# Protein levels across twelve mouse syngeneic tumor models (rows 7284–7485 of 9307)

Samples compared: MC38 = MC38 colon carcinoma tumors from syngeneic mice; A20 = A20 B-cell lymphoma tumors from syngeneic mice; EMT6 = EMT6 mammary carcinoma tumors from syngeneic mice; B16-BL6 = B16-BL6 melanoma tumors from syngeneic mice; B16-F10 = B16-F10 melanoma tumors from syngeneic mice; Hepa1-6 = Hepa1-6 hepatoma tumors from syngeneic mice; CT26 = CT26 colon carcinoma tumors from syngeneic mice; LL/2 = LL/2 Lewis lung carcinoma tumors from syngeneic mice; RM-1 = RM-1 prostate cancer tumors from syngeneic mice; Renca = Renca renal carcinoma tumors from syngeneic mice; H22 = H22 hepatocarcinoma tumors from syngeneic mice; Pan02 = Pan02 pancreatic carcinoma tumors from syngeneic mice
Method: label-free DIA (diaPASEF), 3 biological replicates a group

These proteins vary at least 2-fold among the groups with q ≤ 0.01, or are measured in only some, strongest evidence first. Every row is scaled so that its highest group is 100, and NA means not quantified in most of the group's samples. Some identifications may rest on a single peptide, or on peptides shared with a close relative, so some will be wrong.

gene	protein name	MC38	A20	EMT6	B16-BL6	B16-F10	Hepa1-6	CT26	LL/2	RM-1	Renca	H22	Pan02
Cul1	Cullin-1	53	44	70	79	56	100	61	69	76	71	81	75
Wdr11	WD repeat-containing protein 11	83	48	82	100	74	98	75	47	70	90	59	88
Mmgt2	Membrane magnesium transporter 2	22	29	73	24	20	28	44	31	100	20	61	54
Cdc16	Cell division cycle protein 16 homolog	98	82	68	75	65	76	74	89	80	43	57	100
Sec62	Translocation protein SEC62	47	46	48	69	100	37	53	58	45	41	48	44
Trmt61a	tRNA (adenine(58)-N(1))-methyltransferase catalytic subunit TRMT61A	79	87	59	43	47	83	94	64	69	84	100	62
Hmcn1	Hemicentin-1	23	25	22	78	100	22	21	20	20	25	25	22
Phf23	PHD finger protein 23	65	83	49	38	41	63	54	73	100	49	67	40
Uqcc4	Ubiquinol-cytochrome c reductase complex assembly factor 4	90	78	48	79	97	44	71	100	93	91	54	41
Polr2g	DNA-directed RNA polymerase II subunit RPB7	49	100	50	43	54	46	67	60	73	44	63	56
Syt5	Synaptotagmin-5	34	34	53	100	46	61	33	23	21	48	52	30
Ddhd1	Phospholipase DDHD1	76	38	53	100	59	71	58	52	35	58	66	70
Spast	Spastin	82	74	87	47	48	70	66	67	68	72	100	70
Hexim2	Protein HEXIM2	49	100	42	89	67	34	53	58	47	72	45	35
Podn	Podocan	20	21	65	NA	26	36	21	NA	19	35	75	100
Zhx1	Zinc fingers and homeoboxes protein 1	52	87	50	72	63	100	59	31	45	53	54	75
Clec4a	C-type lectin domain family 4 member A	77	40	83	24	24	36	97	77	36	100	54	73
Cptp	Ceramide-1-phosphate transfer protein	58	82	68	43	41	79	75	100	91	52	70	81
Unc5c	Netrin receptor UNC5C	NA	NA	NA	100	76	33	11	NA	NA	NA	NA	12
Utp23	rRNA-processing protein UTP23 homolog	100	69	63	43	47	64	45	70	56	38	67	42
Dmxl1	DmX-like protein 1	83	76	85	67	47	80	77	89	48	100	85	72
Tecr	Very-long-chain enoyl-CoA reductase	73	70	50	87	100	46	64	68	41	76	48	52
Hspe1	10 kDa heat shock protein, mitochondrial	61	56	45	81	100	47	71	71	36	52	51	32
Csnk1d	Casein kinase I isoform delta	64	67	47	74	87	78	60	66	100	60	77	65
Brox	BRO1 domain-containing protein BROX	69	52	73	61	45	75	72	68	60	100	45	88
Dvl1	Segment polarity protein dishevelled homolog DVL-1	34	47	100	72	72	48	74	60	66	49	58	97
Hoxc10	Homeobox protein Hox-C10	47	NA	73	NA	67	NA	NA	100	96	62	10	NA
Rspry1	RING finger and SPRY domain-containing protein 1	56	58	89	61	100	60	84	50	89	43	59	62
Sirt2	NAD-dependent protein deacetylase sirtuin-2	70	64	56	89	57	61	60	60	49	100	84	87
Mre11	Double-strand break repair protein MRE11	66	100	52	46	60	54	89	98	84	64	67	66
Gid4	Glucose-induced degradation protein 4 homolog	60	39	77	63	52	61	70	65	82	90	100	65
Sh3bp5l	SH3 domain-binding protein 5-like	36	39	100	49	43	63	52	50	54	93	94	72
Thbs4	Thrombospondin-4	26	24	44	32	35	31	21	14	17	35	100	62
Dctn3	Dynactin subunit 3	64	38	100	63	40	83	76	64	42	87	82	95
Sra1	Steroid receptor RNA activator 1	48	34	73	77	37	70	80	46	79	78	100	65
Cnot9	CCR4-NOT transcription complex subunit 9	62	100	70	56	49	100	69	55	58	73	72	59
Smn1	Survival motor neuron protein	55	58	61	78	89	76	77	89	79	56	100	35
Wdr82	WD repeat-containing protein 82	53	100	64	46	49	76	56	78	89	57	74	69
Mtnap1	Mitochondrial nucleoid-associated protein 1	69	69	26	45	60	76	70	63	100	78	46	48
Tbk1	Serine/threonine-protein kinase TBK1	80	94	100	62	48	85	62	87	86	76	61	68
Reep5	Receptor expression-enhancing protein 5	71	47	66	61	53	29	100	94	48	83	74	70
Ptp4a2	Protein tyrosine phosphatase type IVA 2	50	83	58	64	67	61	53	58	44	100	50	55
Abl2	Tyrosine-protein kinase ABL2	32	36	42	53	63	100	43	46	62	45	68	44
Jade3	Protein Jade-3	30	100	37	48	43	66	60	100	58	42	32	58
Aven	Cell death regulator Aven	74	100	80	69	61	36	86	51	74	97	53	40
Senp6	Sentrin-specific protease 6	42	100	32	57	65	80	47	66	55	36	65	44
Nfatc3	Nuclear factor of activated T-cells, cytoplasmic 3	51	100	58	35	39	42	41	63	41	47	41	53
Gon7	EKC/KEOPS complex subunit GON7	50	100	57	49	34	68	70	61	81	82	63	89
Zfx	Zinc finger X-chromosomal protein	55	79	48	60	63	95	59	70	100	40	59	43
Hspa5	Endoplasmic reticulum chaperone BiP	56	41	62	69	100	37	73	53	58	70	45	50
Ube2n	Ubiquitin-conjugating enzyme E2 N	86	78	84	82	39	100	73	72	63	71	73	95
Kifc3	Kinesin-like protein KIFC3	73	NA	58	80	67	100	35	56	38	99	28	53
Oma1	Metalloendopeptidase OMA1, mitochondrial	76	92	62	66	100	55	61	97	92	67	34	81
Fastkd1	FAST kinase domain-containing protein 1, mitochondrial	80	91	33	80	100	97	90	61	77	66	68	35
Mier3	Mesoderm induction early response protein 3	38	100	35	54	47	47	49	51	37	37	69	34
Tor1a	Torsin-1A	67	100	71	59	71	43	97	78	69	99	65	66
Mrpl32	Large ribosomal subunit protein bL32m	72	100	40	83	97	68	66	80	85	79	62	48
Trmt6	tRNA (adenine(58)-N(1))-methyltransferase non-catalytic subunit TRM6	83	100	57	51	46	76	99	58	69	78	96	57
Lats1	Serine/threonine-protein kinase LATS1	69	37	58	86	74	100	38	54	67	55	48	69
Tet3	Methylcytosine dioxygenase TET3	48	50	30	73	100	41	27	43	75	21	27	41
Gon4l	GON-4-like protein	45	69	38	64	83	76	39	92	100	47	87	55
Ehbp1	EH domain-binding protein 1	61	41	54	100	62	45	56	48	70	54	100	53
Dicer1	Endoribonuclease Dicer	48	82	71	100	96	71	55	80	83	66	84	99
Ythdf1	YTH domain-containing family protein 1	41	58	45	48	50	100	52	51	67	43	62	38
Bckdk	Branched-chain alpha-ketoacid dehydrogenase kinase	45	65	55	85	73	86	92	42	57	100	53	50
Abhd15	Protein ABHD15	49	28	39	NA	31	25	26	100	14	27	25	77
Raf1	RAF proto-oncogene serine/threonine-protein kinase	52	55	53	100	75	69	64	50	49	55	53	57
Vps33a	Vacuolar protein sorting-associated protein 33A	59	80	64	62	76	66	53	57	53	100	47	68
Rttn	Rotatin	57	100	71	66	59	56	100	87	64	42	47	62
Sp2	Transcription factor Sp2	37	45	33	38	41	100	38	49	65	29	67	31
Ubl5	Ubiquitin-like protein 5	64	100	46	48	61	48	38	65	72	40	42	72
Gask1b	Golgi-associated kinase 1B	35	24	24	72	100	18	31	27	18	20	22	38
Etnk1	Ethanolamine kinase 1	74	75	42	100	62	76	44	71	70	43	37	52
Wdr4	tRNA (guanine-N(7)-)-methyltransferase non-catalytic subunit WDR4	67	57	55	83	57	100	68	96	72	45	75	39
Bzw1	eIF5-mimic protein 2	100	67	70	52	36	84	78	92	61	55	66	63
Ctdspl	CTD small phosphatase-like protein	66	44	82	83	89	60	100	77	37	67	55	70
Snapc2	snRNA-activating protein complex subunit 2	77	72	27	22	54	29	66	43	43	13	100	37
Cdr2	Cerebellar degeneration-related protein 2	100	27	68	70	68	46	53	43	34	36	60	57
Lhfpl6	LHFPL tetraspan subfamily member 6 protein	62	NA	85	31	45	27	75	66	35	16	100	19
Aimp2	Aminoacyl tRNA synthase complex-interacting multifunctional protein 2	62	64	85	60	44	97	100	71	60	95	98	55
Ccl19	C-C motif chemokine 19	NA	100	NA	NA	10	NA	NA	NA	NA	NA	NA	NA
Tnip1	TNFAIP3-interacting protein 1	56	64	45	56	52	98	67	54	100	91	51	89
Mterf3	Transcription termination factor 3, mitochondrial	71	100	44	80	92	43	79	76	56	54	56	38
Klf6	Krueppel-like factor 6	84	24	54	NA	NA	80	62	100	66	47	65	60
Dbnl	Drebrin-like protein	46	87	72	100	44	79	56	65	63	49	94	77
Tirap	Toll/interleukin-1 receptor domain-containing adapter protein	40	72	60	24	40	100	51	44	62	31	72	85
Htt	Huntingtin	69	76	60	62	75	53	67	74	45	100	91	78
Smg9	Nonsense-mediated mRNA decay factor SMG9	77	53	42	56	55	77	70	63	62	59	100	54
Atrip	ATR-interacting protein	77	82	47	45	71	40	45	100	52	39	72	48
Hnrnpab	Heterogeneous nuclear ribonucleoprotein A/B	44	77	50	93	93	68	60	75	100	47	77	55
Mydgf	Myeloid-derived growth factor	81	43	71	88	85	74	91	66	80	100	91	69
Commd4	COMM domain-containing protein 4	79	55	54	63	41	55	57	54	55	100	65	78
Eif1	Eukaryotic translation initiation factor 1	47	73	57	71	39	66	94	64	77	72	100	52
Commd3	COMM domain-containing protein 3	73	47	74	71	45	74	78	55	70	100	81	96
Tmem147	BOS complex subunit TMEM147	67	43	65	92	100	30	46	43	32	51	63	61
Rmc1	Regulator of MON1-CCZ1 complex	67	95	74	57	65	79	63	61	44	100	84	70
Pi4k2a	Phosphatidylinositol 4-kinase type 2-alpha	68	73	72	58	79	52	100	67	53	56	38	47
Gosr1	Golgi SNAP receptor complex member 1	67	57	49	78	100	70	49	52	86	58	42	52
Lag3	Lymphocyte activation gene 3 protein	100	11	38	NA	NA	42	NA	25	NA	NA	36	29
Txn2	Thioredoxin, mitochondrial	41	60	61	63	65	37	75	52	56	100	75	58
Dgcr6	Protein DGCR6	55	100	24	44	34	46	27	41	38	59	40	35
Arhgap15	Rho GTPase-activating protein 15	57	100	59	30	42	45	35	49	21	49	45	76
Jak1	Tyrosine-protein kinase JAK1	93	88	99	46	69	45	59	100	84	97	63	88
Rbl2	Retinoblastoma-like protein 2	59	41	64	37	41	100	55	51	54	68	47	87
Tm2d3	TM2 domain-containing protein 3	58	35	41	81	100	36	49	45	34	52	51	34
Dusp10	Dual specificity protein phosphatase 10	19	30	31	NA	NA	100	49	19	10	34	25	11
Smg1	Serine/threonine-protein kinase SMG1	100	77	73	54	48	95	74	79	78	65	71	72
Ecpas	Proteasome adapter and scaffold protein ECM29	100	72	49	63	58	88	62	81	69	50	98	51
Nfyc	Nuclear transcription factor Y subunit gamma	71	96	57	54	39	100	66	70	64	47	72	65
Spcs2	Signal peptidase complex subunit 2	55	66	56	70	100	37	56	45	63	56	37	45
Rpe	Ribulose-phosphate 3-epimerase	56	80	68	58	37	100	46	59	38	83	58	88
Snrpa	U1 small nuclear ribonucleoprotein A	71	100	62	54	84	62	69	78	98	46	64	68
Sf3b1	Splicing factor 3B subunit 1	57	85	56	66	94	55	61	68	100	46	58	56
Man2a1	Alpha-mannosidase 2	70	56	67	92	100	38	63	96	72	65	87	79
Bod1l	Biorientation of chromosomes in cell division protein 1-like 1	41	65	67	81	77	70	83	48	100	58	93	45
Ptrh2	Peptidyl-tRNA hydrolase 2, mitochondrial	82	47	39	80	100	56	94	61	86	77	56	40
Clpx	ATP-dependent clpX-like chaperone, mitochondrial	96	94	55	77	100	58	76	96	93	48	57	55
Tmem14c	Transmembrane protein 14C	22	54	33	32	100	23	57	36	23	37	37	39
Atg4b	Cysteine protease ATG4B	100	69	65	87	58	90	41	78	52	53	67	79
Brms1l	Breast cancer metastasis-suppressor 1-like protein	56	92	66	68	66	43	79	100	98	54	46	66
Chd8	Chromodomain-helicase-DNA-binding protein 8	48	100	57	87	70	70	52	60	83	43	67	57
Mdc1	Mediator of DNA damage checkpoint protein 1	100	60	53	59	67	47	49	50	54	37	85	34
Dph6	Diphthine--ammonia ligase	36	67	58	42	48	72	57	37	100	79	71	39
Brcc3	Lys-63-specific deubiquitinase BRCC36	61	61	64	54	43	100	73	56	65	74	62	64
Slx4ip	Protein SLX4IP	33	61	28	53	72	35	46	34	53	100	51	35
Arl6ip6	ADP-ribosylation factor-like protein 6-interacting protein 6	62	65	43	37	71	60	92	100	87	47	71	55
Usp25	Ubiquitin carboxyl-terminal hydrolase 25	54	73	81	67	46	81	65	52	84	100	88	77
Vps13b	Intermembrane lipid transfer protein VPS13B	69	61	43	71	100	85	56	68	53	63	42	55
Dera	Deoxyribose-phosphate aldolase	64	100	74	57	43	64	57	49	46	81	99	65
Pold2	DNA polymerase delta subunit 2	89	98	48	60	55	85	80	70	91	70	100	64
Rbm33	RNA-binding protein 33	37	71	55	58	66	100	54	55	85	47	81	39
Tmed10	Transmembrane emp24 domain-containing protein 10	25	51	82	47	100	38	63	53	65	68	54	57
Polh	DNA polymerase eta	31	100	NA	25	22	25	43	32	17	21	43	24
Fap	Prolyl endopeptidase FAP	26	27	74	31	56	83	29	26	67	32	68	100
Fam76b	Protein FAM76B	79	100	59	43	54	92	59	70	77	50	76	68
Castor2	Cytosolic arginine sensor for mTORC1 subunit 2	44	37	60	68	32	72	32	89	77	66	86	100
Stxbp5	Syntaxin-binding protein 5	100	69	86	64	66	81	52	90	44	65	60	52
Gid8	Glucose-induced degradation protein 8 homolog	72	43	88	68	63	86	85	68	75	100	63	68
Sfn	14-3-3 protein sigma	29	28	99	22	21	100	18	12	15	16	35	22
Cbll1	E3 ubiquitin-protein ligase Hakai	49	76	43	50	79	51	64	77	100	49	76	48
Gnai2	Guanine nucleotide-binding protein G(i) subunit alpha-2	64	72	100	45	62	48	70	87	55	56	55	95
Wnk4	Serine/threonine-protein kinase WNK4	NA	NA	NA	58	66	23	NA	NA	NA	100	NA	NA
Phc2	Polyhomeotic-like protein 2	41	60	64	76	88	63	65	97	100	47	45	63
Gcc2	GRIP and coiled-coil domain-containing protein 2	62	47	68	72	79	100	47	48	61	89	55	62
Elp1	Elongator complex protein 1	100	72	46	50	58	61	59	76	82	61	97	57
Kat2a	Histone acetyltransferase KAT2A	50	100	51	48	54	56	60	68	63	42	42	49
Pdxk	Pyridoxal kinase	60	39	100	72	50	84	66	77	45	50	68	80
Slc35f6	Solute carrier family 35 member F6	69	42	72	100	97	47	73	70	37	63	37	91
Wtap	Pre-mRNA-splicing regulator WTAP	67	90	53	66	95	58	68	83	100	45	94	56
Zfyve21	Zinc finger FYVE domain-containing protein 21	82	60	58	64	62	38	56	89	34	53	47	100
Ccny	Cyclin-Y	58	52	95	82	85	59	95	65	78	95	47	100
Nrm	Nurim	55	38	50	44	60	66	86	99	100	64	69	50
Arb2a	Cotranscriptional regulator ARB2A	54	81	73	71	63	60	79	43	81	51	100	76
Ndufs1	NADH-ubiquinone oxidoreductase 75 kDa subunit, mitochondrial	44	44	39	50	100	35	63	37	39	70	32	40
Trrap	Transformation/transcription domain-associated protein	48	100	62	53	71	63	73	71	81	49	46	57
Asf1a	Histone chaperone ASF1A	42	100	65	72	50	52	63	47	45	35	42	40
Klf13	Krueppel-like factor 13	33	56	40	39	40	57	74	52	100	76	78	32
Tmem53	Transmembrane protein 53	NA	24	56	59	27	37	24	36	27	46	NA	100
Gkap1	G kinase-anchoring protein 1	38	27	56	43	47	79	82	77	77	100	85	43
Cyria	CYFIP-related Rac1 interactor A	57	58	36	63	80	61	29	47	100	32	40	62
Lrp2	Low-density lipoprotein receptor-related protein 2	100	22	40	NA	29	43	NA	24	37	33	28	34
Snrpb2	U2 small nuclear ribonucleoprotein B''	71	100	58	56	70	74	63	72	87	45	66	58
Paqr3	Progestin and adipoQ receptor family member 3	76	55	51	59	71	16	63	16	27	100	NA	41
Fbn1	Fibrillin-1	64	43	100	35	69	31	20	44	21	33	41	82
Tbc1d15	TBC1 domain family member 15	61	100	83	98	49	89	98	66	85	85	82	59
Hdac3	Histone deacetylase 3	79	90	95	52	47	80	76	93	100	48	80	98
Zeb1	Zinc finger E-box-binding homeobox 1	39	31	42	20	24	36	43	32	100	55	62	51
Atp5f1d	ATP synthase F(1) complex subunit delta, mitochondrial	49	61	47	97	100	45	63	49	47	54	39	45
Usp5	Ubiquitin carboxyl-terminal hydrolase 5	76	66	83	91	51	100	65	53	57	67	46	88
Trpc4ap	Short transient receptor potential channel 4-associated protein	38	50	52	41	53	60	32	43	51	57	100	54
Vkorc1	Vitamin K epoxide reductase complex subunit 1	100	36	39	90	74	33	40	42	47	46	55	56
Hmgn1	Non-histone chromosomal protein HMG-14	32	52	53	43	61	100	62	NA	17	9	69	57
Trim56	E3 ubiquitin-protein ligase TRIM56	78	76	82	48	47	74	100	59	69	72	86	74
Hebp2	Heme-binding protein 2	NA	NA	100	50	34	NA	NA	55	16	NA	10	79
H3c2	Histone H3.2	37	33	40	33	35	52	43	27	35	36	100	44
Tomm40	Mitochondrial import receptor subunit TOM40 homolog	45	85	46	51	100	48	89	47	58	51	45	31
Mob1a	MOB kinase activator 1A	82	60	81	66	34	100	77	78	67	68	95	79
Commd7	COMM domain-containing protein 7	64	43	53	60	48	64	65	44	46	100	47	74
Apmap	Adipocyte plasma membrane-associated protein	45	58	44	54	81	34	58	53	50	100	58	35
Actr8	Actin-related protein 8	67	100	40	54	55	59	53	58	65	56	51	45
Ulk3	Serine/threonine-protein kinase ULK3	69	92	48	94	100	63	47	42	46	98	95	74
Ppib	Peptidyl-prolyl cis-trans isomerase B	38	57	100	59	76	57	60	59	75	61	53	75
Sin3a	Paired amphipathic helix protein Sin3a	59	100	63	60	68	69	80	67	90	45	77	55
Mettl17	Ribosome assembly protein METTL17, mitochondrial	61	100	59	46	71	79	72	40	72	34	86	67
Zc3h8	Zinc finger CCCH domain-containing protein 8	63	36	NA	58	75	30	28	40	68	78	100	26
Lancl1	Glutathione S-transferase LANCL1	57	99	55	53	69	71	78	83	70	100	46	86
P01634	Ig kappa chain V-V region MOPC 21	41	16	45	27	30	20	23	15	21	27	100	41
Mob2	MOB kinase activator 2	65	55	44	53	50	100	35	40	32	69	50	59
Slx4	Structure-specific endonuclease subunit SLX4	30	100	32	32	58	38	48	43	54	83	55	34
Herc2	E3 ubiquitin-protein ligase HERC2	63	50	54	64	100	60	58	49	54	50	44	53
Gpatch1	G patch domain-containing protein 1	58	76	71	63	93	57	100	57	97	90	75	37
Clasrp	CLK4-associating serine/arginine rich protein	45	86	59	69	100	54	74	60	86	51	67	52
Cyb561a3	Lysosomal membrane ascorbate-dependent ferrireductase CYB561A3	46	64	83	39	56	62	100	80	48	97	65	97
Evc	EvC complex member EVC	24	26	47	100	86	26	35	80	34	29	19	37
Polr2m	DNA-directed RNA polymerase II subunit GRINL1A	39	100	48	53	46	44	48	60	53	55	49	52
Nxt1	NTF2-related export protein 1	37	68	44	19	46	43	23	63	100	38	64	38
Neurl4	Neuralized-like protein 4	39	44	44	67	100	54	38	36	49	43	53	46
mt-Nd3	NADH-ubiquinone oxidoreductase chain 3	65	59	42	76	100	38	76	56	45	90	36	55
Ssh2	Protein phosphatase Slingshot homolog 2	39	88	46	46	54	33	52	55	100	54	85	40
Carm1	Histone-arginine methyltransferase CARM1	61	49	100	53	62	71	54	74	78	49	71	98
Fstl3	Follistatin-related protein 3	7	NA	100	NA	NA	16	8	13	NA	14	9	8
Prdx3	Thioredoxin-dependent peroxide reductase, mitochondrial	39	66	83	60	63	69	80	48	45	45	100	44